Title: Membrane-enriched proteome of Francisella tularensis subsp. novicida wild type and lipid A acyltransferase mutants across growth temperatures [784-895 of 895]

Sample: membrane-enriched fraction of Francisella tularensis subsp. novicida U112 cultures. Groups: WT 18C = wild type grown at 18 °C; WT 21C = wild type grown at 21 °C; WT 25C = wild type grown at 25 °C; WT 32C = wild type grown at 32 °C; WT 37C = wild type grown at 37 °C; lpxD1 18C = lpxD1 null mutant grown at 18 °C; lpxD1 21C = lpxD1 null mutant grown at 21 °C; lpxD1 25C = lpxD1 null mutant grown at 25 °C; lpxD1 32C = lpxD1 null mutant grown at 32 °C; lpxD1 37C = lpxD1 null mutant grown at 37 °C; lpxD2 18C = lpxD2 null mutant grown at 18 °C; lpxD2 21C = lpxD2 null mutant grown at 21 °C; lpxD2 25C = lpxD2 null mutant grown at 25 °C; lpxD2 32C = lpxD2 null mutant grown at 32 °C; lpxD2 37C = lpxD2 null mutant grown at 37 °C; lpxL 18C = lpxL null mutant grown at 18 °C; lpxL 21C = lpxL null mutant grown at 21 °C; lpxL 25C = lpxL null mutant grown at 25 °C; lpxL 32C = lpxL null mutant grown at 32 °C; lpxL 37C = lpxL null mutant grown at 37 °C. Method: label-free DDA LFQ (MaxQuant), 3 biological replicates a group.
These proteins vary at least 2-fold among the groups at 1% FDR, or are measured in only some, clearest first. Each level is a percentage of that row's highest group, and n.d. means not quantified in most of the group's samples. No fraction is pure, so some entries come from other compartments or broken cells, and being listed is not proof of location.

Gene	Protein id	Name	WT 18C	WT 21C	WT 25C	WT 32C	WT 37C	lpxD1 18C	lpxD1 21C	lpxD1 25C	lpxD1 32C	lpxD1 37C	lpxD2 18C	lpxD2 21C	lpxD2 25C	lpxD2 32C	lpxD2 37C	lpxL 18C	lpxL 21C	lpxL 25C	lpxL 32C	lpxL 37C
rlmN	A0Q6H0	Dual-specificity RNA methyltransferase RlmN	47	55	66	70	40	40	43	47	72	68	44	55	60	56	71	64	79	82	100	61
rsmI	A0Q426	Ribosomal RNA small subunit methyltransferase I	35	32	49	66	32	100	64	58	66	49	49	40	34	n.d.	58	33	24	26	41	n.d.
polA	A0Q899	DNA polymerase I	51	80	76	54	63	47	55	51	42	59	69	48	85	100	92	50	44	43	49	50
FTN_1465	A0Q7W8	Two-component response regulator	44	47	30	50	33	100	72	50	37	73	61	57	53	73	61	49	58	60	33	60
trhO	A0Q614	tRNA uridine(34) hydroxylase	72	54	65	n.d.	n.d.	n.d.	45	n.d.	n.d.	n.d.	54	46	71	96	n.d.	61	32	54	100	66
nupC1	A0Q895	Nucleoside permease NUP family protein	33	52	100	n.d.	n.d.	42	31	43	39	n.d.	33	31	99	n.d.	n.d.	42	36	70	63	n.d.
kbl	A0Q5K4	2-amino-3-ketobutyrate coenzyme A ligase	62	33	43	44	54	33	54	73	95	100	72	35	41	99	84	58	34	34	25	61
FTN_0201	A0Q4E6	Uncharacterized protein	62	n.d.	43	55	50	39	n.d.	n.d.	n.d.	n.d.	100	n.d.	81	n.d.	n.d.	46	33	n.d.	n.d.	64
lepB	A0Q7W7	Signal peptidase I	61	73	72	63	59	100	77	61	88	36	57	75	74	47	54	62	75	65	76	51
FTN_1256	A0Q7C2	O-antigen ligase-related domain-containing protein	53	67	70	78	60	100	80	89	64	45	54	67	71	52	37	65	75	78	71	44
FTN_0566	A0Q5E6	Mechanosensitive ion channel protein	45	78	76	n.d.	n.d.	47	51	73	100	n.d.	31	54	62	38	n.d.	47	53	87	54	n.d.
FTN_0340	A0Q4T1	Uncharacterized protein	32	45	50	74	100	44	43	64	62	46	49	57	42	71	31	31	47	41	37	93
nuoC	A0Q8H0	NADH-quinone oxidoreductase subunit C	72	89	63	100	92	77	51	61	57	60	75	77	58	34	65	62	68	69	64	74
ruvA	A0Q6P7	Holliday junction branch migration complex subunit RuvA	56	34	46	51	72	43	67	53	48	71	52	34	48	27	100	36	30	37	32	72
hemH	A0Q6Z1	Ferrochelatase	59	88	71	55	68	100	80	74	73	74	55	88	70	43	40	60	91	82	69	59
pilV	A0Q501	Type IV pili, pilus assembly protein	67	62	64	86	62	86	84	87	78	60	64	73	54	38	75	93	83	90	100	73
ftsQ	A0Q4A7	Cell division protein FtsQ	58	77	64	60	42	100	80	80	65	47	71	77	70	43	42	85	76	77	85	49
FTN_1666	A0Q8F8	Ubiquinone biosynthesis accessory factor UbiK	70	100	67	45	41	32	41	72	43	n.d.	45	47	64	49	n.d.	49	70	69	51	46
ftsZ	A0Q4A9	Cell division protein FtsZ	46	44	55	32	29	48	78	67	69	46	55	50	78	44	52	67	78	89	100	45
FTN_0502	A0Q582	ABC transporter, involved in lipoprotein release, permease component	64	79	64	100	69	74	69	72	66	49	73	72	63	36	73	91	89	81	55	73
FTN_0209	A0Q4F4	TPR repeat protein	94	76	54	79	53	78	66	71	55	n.d.	81	100	78	38	n.d.	98	79	64	56	55
rnc	A0Q7W6	Ribonuclease 3	36	56	55	67	41	88	61	74	100	47	48	65	82	48	n.d.	38	65	69	58	48
ompH	A0Q7Y3	Outer membrane protein OmpH	81	57	63	29	70	32	82	47	52	92	58	43	49	100	93	58	39	60	76	89
lpxK	A0Q8A0	Tetraacyldisaccharide 4'-kinase	81	100	72	74	67	78	73	88	71	60	78	86	72	41	50	69	91	72	53	38
FTN_0919	A0Q6E2	Thioesterase	39	40	48	88	100	44	43	53	41	68	42	52	53	51	92	n.d.	38	49	49	51
FTN_1163	A0Q734	Oligoketide cyclase/lipid transport protein	53	72	57	85	78	44	63	54	42	76	58	78	71	80	87	73	89	100	64	79
FTN_0638	A0Q5L6	Sulfate permease family protein	71	78	44	n.d.	n.d.	45	42	63	100	n.d.	52	57	71	n.d.	n.d.	54	51	66	n.d.	n.d.
FTN_1741	A0Q8M8	Uncharacterized protein	n.d.	n.d.	n.d.	67	73	69	87	61	60	74	47	30	n.d.	n.d.	100	n.d.	n.d.	n.d.	n.d.	61
wzb	A0Q6R8	Low molecular weight (LMW) phosphotyrosine protein phosphatase	56	n.d.	100	n.d.	n.d.	n.d.	45	32	28	n.d.	n.d.	n.d.	83	n.d.	n.d.	n.d.	n.d.	n.d.	n.d.	n.d.
FTN_0081	A0Q427	Uncharacterized protein	36	40	44	n.d.	n.d.	100	82	89	82	n.d.	47	43	32	47	n.d.	37	40	49	48	n.d.
kdpC	A0Q8K8	Potassium-transporting ATPase KdpC subunit	37	48	45	61	54	100	55	52	73	n.d.	28	41	61	52	n.d.	41	51	78	55	52
rnpA	A0Q421	Ribonuclease P protein component	81	59	38	n.d.	n.d.	100	50	65	78	n.d.	68	71	54	n.d.	n.d.	51	35	43	65	n.d.
dnaE	A0Q580	DNA-directed DNA polymerase	69	52	49	n.d.	63	65	96	48	n.d.	n.d.	100	67	71	55	n.d.	65	50	35	52	62
nusG	A0Q872	Transcription termination/antitermination protein NusG	53	65	69	58	78	58	65	43	41	52	83	69	71	47	48	72	83	81	69	100
FTN_0092	A0Q438	Inorganic phosphate transporter (PiT) family protein	57	62	57	n.d.	n.d.	39	42	36	100	n.d.	n.d.	40	58	n.d.	n.d.	51	31	68	n.d.	n.d.
FTN_0929	A0Q6F2	Uncharacterized protein	41	60	64	100	75	90	68	95	54	59	63	65	50	50	n.d.	59	91	81	65	76
FTN_0880	A0Q6A3	Uncharacterized protein	38	57	92	n.d.	n.d.	49	58	n.d.	n.d.	n.d.	51	52	100	n.d.	n.d.	54	86	68	86	n.d.
FTN_0597	A0Q5H7	Protein-disulfide isomerase	48	53	52	61	56	100	76	98	67	39	69	77	54	30	41	66	86	61	40	61
FTN_1255	A0Q7C1	Glycosyl transferase, family 8	59	83	60	91	74	99	93	76	100	84	45	74	79	63	74	67	85	85	82	63
nusB	A0Q7N9	Transcription antitermination protein NusB	36	55	51	57	51	52	38	40	35	46	50	44	55	57	55	50	100	61	67	79
FTN_0223	A0Q4G8	Amino acid-polyamine-organocation (APC) superfamily protein	53	63	72	51	87	87	96	77	97	n.d.	34	51	100	69	n.d.	52	38	74	67	44
FTN_1738	A0Q8M5	Metal-dependent carboxypeptidase	30	29	43	n.d.	n.d.	51	54	53	56	55	46	32	57	100	n.d.	30	n.d.	30	n.d.	n.d.
FTN_1685	A0Q8H7	Bcr/CflA family efflux transporter	n.d.	n.d.	n.d.	63	45	n.d.	n.d.	n.d.	n.d.	100	n.d.	n.d.	n.d.	n.d.	58	n.d.	34	n.d.	n.d.	63
uvrD	A0Q889	DNA helicase	53	37	48	44	45	52	100	52	39	44	53	71	49	n.d.	50	54	34	32	45	82
FTN_0998	A0Q6M1	Potassium channel protein	68	76	65	76	77	85	67	90	75	92	61	68	44	42	100	62	55	65	55	77
FTN_0763	A0Q5Y9	Thioesterase superfamily protein	41	68	n.d.	n.d.	n.d.	78	52	61	n.d.	n.d.	100	41	80	n.d.	n.d.	41	82	72	n.d.	16
FTN_1001	A0Q6M4	Thiol:disulfide interchange protein	92	77	74	72	61	68	65	67	64	50	72	76	71	37	53	97	84	100	71	45
ampG	A0Q8D4	Peptide-acetyl-coenzyme A transporter (PAT) family protein	38	62	76	33	46	86	77	100	74	n.d.	n.d.	56	93	n.d.	n.d.	37	42	55	55	35
rbfA	A0Q8F2	Ribosome-binding factor A	47	40	46	53	37	47	65	72	100	38	50	58	69	70	n.d.	49	57	48	68	29
FTN_1610	A0Q8A5	RND efflux transporter, AcrB/AcrD/AcrF family	79	80	74	90	69	100	75	86	93	64	69	71	73	43	70	83	75	80	80	55
potG	A0Q5W5	Spermidine/putrescine import ATP-binding protein PotA	67	83	78	100	70	57	71	92	85	73	65	91	73	36	99	82	86	94	94	75
minE	A0Q4S0	Cell division topological specificity factor	63	74	59	67	49	58	82	58	100	74	75	62	65	36	43	53	52	29	44	47
FTN_0954	A0Q6H7	Histidine acid phosphatase	61	73	57	70	64	65	35	40	44	70	81	65	54	47	n.d.	92	91	99	100	58
FTN_0567	A0Q5E7	Elongation factor P--(R)-beta-lysine ligase	45	51	81	60	67	76	50	57	53	n.d.	100	52	75	85	n.d.	52	35	59	55	60
rluC	A0Q8E8	Pseudouridine synthase	30	42	56	83	47	59	43	83	65	100	47	43	59	44	91	32	47	73	72	68
FTN_0659	A0Q5N6	Lipopolysaccharide export system permease protein LptF	52	76	66	100	66	66	65	66	73	62	61	65	58	37	64	85	98	90	76	96
FTN_1113	A0Q6Y4	Uncharacterized protein	32	65	41	40	35	90	74	77	30	n.d.	74	50	100	42	30	47	64	58	31	53
holC	A0Q4F8	DNA polymerase III, chi subunit	54	49	62	n.d.	54	100	89	49	34	n.d.	59	55	41	72	n.d.	51	57	67	76	59
ubiE	A0Q549	Ubiquinone/menaquinone biosynthesis C-methyltransferase UbiE	74	91	79	42	65	70	88	79	100	68	91	85	76	40	69	64	81	65	59	50
ftsY	A0Q890	Signal recognition particle receptor FtsY	55	65	60	76	100	80	86	59	46	42	65	67	73	77	63	63	68	74	51	85
FTN_1199	A0Q770	Uncharacterized protein	64	63	55	89	62	100	78	89	72	52	71	62	60	39	39	86	82	89	69	76
nusA	A0Q8F4	Transcription termination/antitermination protein NusA	59	59	56	68	80	72	61	51	39	53	73	73	67	100	67	68	71	66	48	74
FTN_1519	A0Q819	Uncharacterized protein	60	62	58	93	100	61	61	65	57	55	51	65	52	78	85	45	69	82	68	80
aroC	A0Q4Z0	Chorismate synthase	70	70	63	100	83	74	68	78	44	76	88	91	51	49	65	79	97	80	75	80
galP2	A0Q5R5	Galactose-proton symporter, major facilitator superfamily (MFS) transport protein	62	56	59	53	34	100	60	90	41	100	60	59	38	37	73	54	53	54	56	32
FTN_0559	A0Q5D9	Chaperone SurA	66	73	69	100	77	70	68	77	76	62	63	74	61	33	72	90	89	85	81	84
nadK	A0Q7Q7	NAD kinase	41	47	90	n.d.	n.d.	89	69	81	100	n.d.	59	47	66	61	n.d.	58	53	60	91	n.d.
rnfB	A0Q6Q6	Ion-translocating oxidoreductase complex subunit B	62	53	n.d.	n.d.	n.d.	35	43	n.d.	n.d.	n.d.	41	52	n.d.	100	n.d.	50	n.d.	n.d.	n.d.	n.d.
spoU	A0Q5Z2	rRNA methyltransferase	41	44	68	74	100	54	57	77	79	n.d.	46	57	54	53	n.d.	44	66	61	75	93
rho	A0Q7S0	Transcription termination factor Rho	49	61	80	100	84	71	69	78	78	54	63	71	67	71	73	64	79	75	95	73
FTN_0779	A0Q605	TolC family protein	68	50	54	84	62	59	41	49	60	n.d.	94	99	73	100	89	55	50	76	62	n.d.
xerC	A0Q813	Tyrosine recombinase XerC	46	67	42	n.d.	38	100	71	83	63	n.d.	66	51	56	n.d.	n.d.	49	52	52	60	35
bamB	A0Q847	Outer membrane protein assembly factor BamB	50	65	74	55	59	65	64	64	83	57	53	61	82	51	43	57	88	98	100	47
sbcB	A0Q748	Exodeoxyribonuclease I	56	58	100	n.d.	n.d.	81	81	57	100	n.d.	64	58	88	n.d.	n.d.	38	66	60	94	n.d.
FTN_1169	A0Q740	Peptidase, M20 family	37	n.d.	42	n.d.	n.d.	100	77	61	n.d.	97	51	36	39	71	n.d.	n.d.	n.d.	n.d.	n.d.	n.d.
infC	A0Q761	Translation initiation factor IF-3	42	60	61	64	63	67	71	65	79	100	47	56	50	87	96	50	70	79	81	47
recG	A0Q4S6	ATP-dependent DNA helicase	57	58	50	72	n.d.	79	87	100	84	n.d.	63	44	73	56	n.d.	56	57	57	52	72
FTN_0004	A0Q3V0	Aspartate/glutamate transporter	54	60	65	68	69	100	n.d.	100	91	64	50	n.d.	53	62	70	55	54	45	63	49
malQ	A0Q598	4-alpha-glucanotransferase	52	73	60	86	92	66	76	87	100	68	58	65	57	65	59	49	59	71	80	82
FTN_0169	A0Q4B4	UPF0114 protein FTN_0169	53	55	66	n.d.	n.d.	46	n.d.	n.d.	n.d.	n.d.	71	49	100	59	n.d.	47	49	28	55	n.d.
wbtN	A0Q7S5	Glycosyl transferase, group 1	98	94	68	92	82	74	65	85	100	83	71	78	63	39	55	84	72	78	80	68
ubiF	A0Q7A2	2-octaprenyl-3-methyl-6-methoxy-1,4-benzoquinol hydroxylase	100	79	63	60	49	59	46	46	71	67	77	66	55	42	64	61	69	55	74	73
FTN_0534	A0Q5B4	Conserved hypothetical membrane protein	72	73	66	89	85	48	56	87	58	100	57	65	43	37	82	54	53	54	58	51
FTN_0400	A0Q4Y8	Uncharacterized protein	60	62	94	85	78	70	73	64	49	100	55	58	63	89	79	72	68	68	70	96
FTN_1258	A0Q7C4	Dual-action ribosomal maturation protein DarP	61	71	63	75	64	100	79	66	66	73	91	71	61	45	65	70	91	70	61	62
ggt	A0Q730	Gamma-glutamyltranspeptidase	67	45	45	81	100	59	72	67	53	87	77	50	52	63	88	76	45	67	53	98
FTN_0747	A0Q5X3	Amino acid-polyamine-organocation (APC) superfamily protein	37	50	n.d.	85	98	n.d.	n.d.	n.d.	42	76	39	46	82	n.d.	100	49	58	52	61	68
bamE	A0Q451	Outer membrane protein assembly factor BamE	45	68	65	54	46	40	49	76	89	43	40	55	74	80	41	82	84	97	100	65
wbtO	A0Q7T1	Transferase	58	60	90	n.d.	n.d.	61	48	37	n.d.	57	71	60	69	57	88	68	68	100	72	n.d.
FTN_0802	A0Q625	Uncharacterized protein	69	79	77	82	70	73	55	71	61	n.d.	75	78	76	45	n.d.	93	94	100	94	80
def	A0Q456	Peptide deformylase	45	46	48	66	85	51	51	66	62	88	62	51	64	63	100	43	45	50	50	66
FTN_1166	A0Q737	Metabolite:H+ symporter (MHS) family protein	57	66	61	56	55	n.d.	n.d.	48	n.d.	n.d.	56	66	93	n.d.	n.d.	68	84	100	90	63
FTN_0615	A0Q5J4	Uncharacterized protein	82	85	62	62	59	53	59	51	53	51	52	69	62	75	41	90	95	100	90	81
FTN_0388	A0Q4X6	Uncharacterized protein	53	57	73	72	77	58	65	66	68	100	61	70	64	40	96	72	88	79	49	83
rsmG	A0Q444	Ribosomal RNA small subunit methyltransferase G	70	75	55	60	87	100	88	69	38	67	82	65	99	69	48	73	89	69	62	94
glpK	A0Q880	Glycerol kinase	48	53	74	99	91	90	100	70	59	98	90	70	79	88	84	67	74	75	59	57
hflX	A0Q6S2	GTPase HflX	72	78	63	100	59	79	67	65	57	56	76	75	68	50	62	66	81	63	54	46
FTN_1628	A0Q8C2	Transcriptional regulator, LysR family	70	67	48	86	84	92	71	86	47	75	100	77	55	54	86	59	62	60	65	66
tolQ	A0Q4U3	Group A colicin translocation tolQ protein	89	100	72	69	59	59	49	54	69	48	51	70	62	49	58	82	79	77	78	55
FTN_0649	A0Q5M7	4Fe-4S ferredoxin, FAD dependent	80	90	76	72	68	69	75	92	96	72	57	72	60	44	64	77	79	92	100	72
FTN_1692	A0Q8I4	Membrane fusion protein	73	70	82	66	63	75	78	83	78	52	64	72	69	46	50	100	80	80	78	71
FTN_0969	A0Q6J2	Uncharacterized protein	65	54	n.d.	n.d.	n.d.	62	47	71	n.d.	n.d.	67	61	58	n.d.	n.d.	64	77	100	n.d.	n.d.
ilvN	A0Q6R3	Acetolactate synthase small subunit	49	63	61	65	67	35	57	42	43	n.d.	51	56	78	72	n.d.	59	67	89	100	98
FTN_0904	A0Q6C7	Uncharacterized protein	63	85	79	100	66	57	71	81	76	75	60	75	82	43	n.d.	86	95	95	90	73
FTN_1108	A0Q6X9	Hydroxy/aromatic amino acid permease (HAAAP) family protein	n.d.	48	77	100	75	68	n.d.	66	70	75	62	n.d.	97	57	86	58	71	98	95	82
FTN_0544	A0Q5C4	Uncharacterized protein	50	72	62	n.d.	47	64	85	78	77	n.d.	59	75	65	59	n.d.	61	100	91	66	n.d.
FTN_0595	A0Q5H5	Uncharacterized protein	70	81	79	74	69	100	81	97	80	61	77	71	78	47	63	92	87	92	77	70
erpA	A0Q5J0	Iron-sulfur cluster insertion protein ErpA	73	53	50	n.d.	n.d.	49	60	49	50	n.d.	77	61	100	69	n.d.	57	52	48	46	n.d.
FTN_1082	A0Q6V3	Protein nucleotidyltransferase YdiU	93	70	68	n.d.	n.d.	77	52	n.d.	n.d.	80	100	51	68	n.d.	n.d.	84	45	50	n.d.	64
rpmI	A0Q760	Large ribosomal subunit protein bL35	94	n.d.	n.d.	n.d.	n.d.	n.d.	40	65	n.d.	n.d.	82	n.d.	100	n.d.	n.d.	70	n.d.	n.d.	n.d.	n.d.
FTN_0655	A0Q5N2	Ribosomal RNA small subunit methyltransferase D	67	79	61	n.d.	n.d.	75	63	52	100	n.d.	n.d.	52	86	42	n.d.	50	56	65	53	56
FTN_1081	A0Q6V2	Dicarboxylate/amino acid:cation (Na+ or H+) symporter	n.d.	n.d.	n.d.	n.d.	n.d.	n.d.	n.d.	n.d.	n.d.	n.d.	n.d.	n.d.	100	n.d.	n.d.	n.d.	n.d.	95	n.d.	n.d.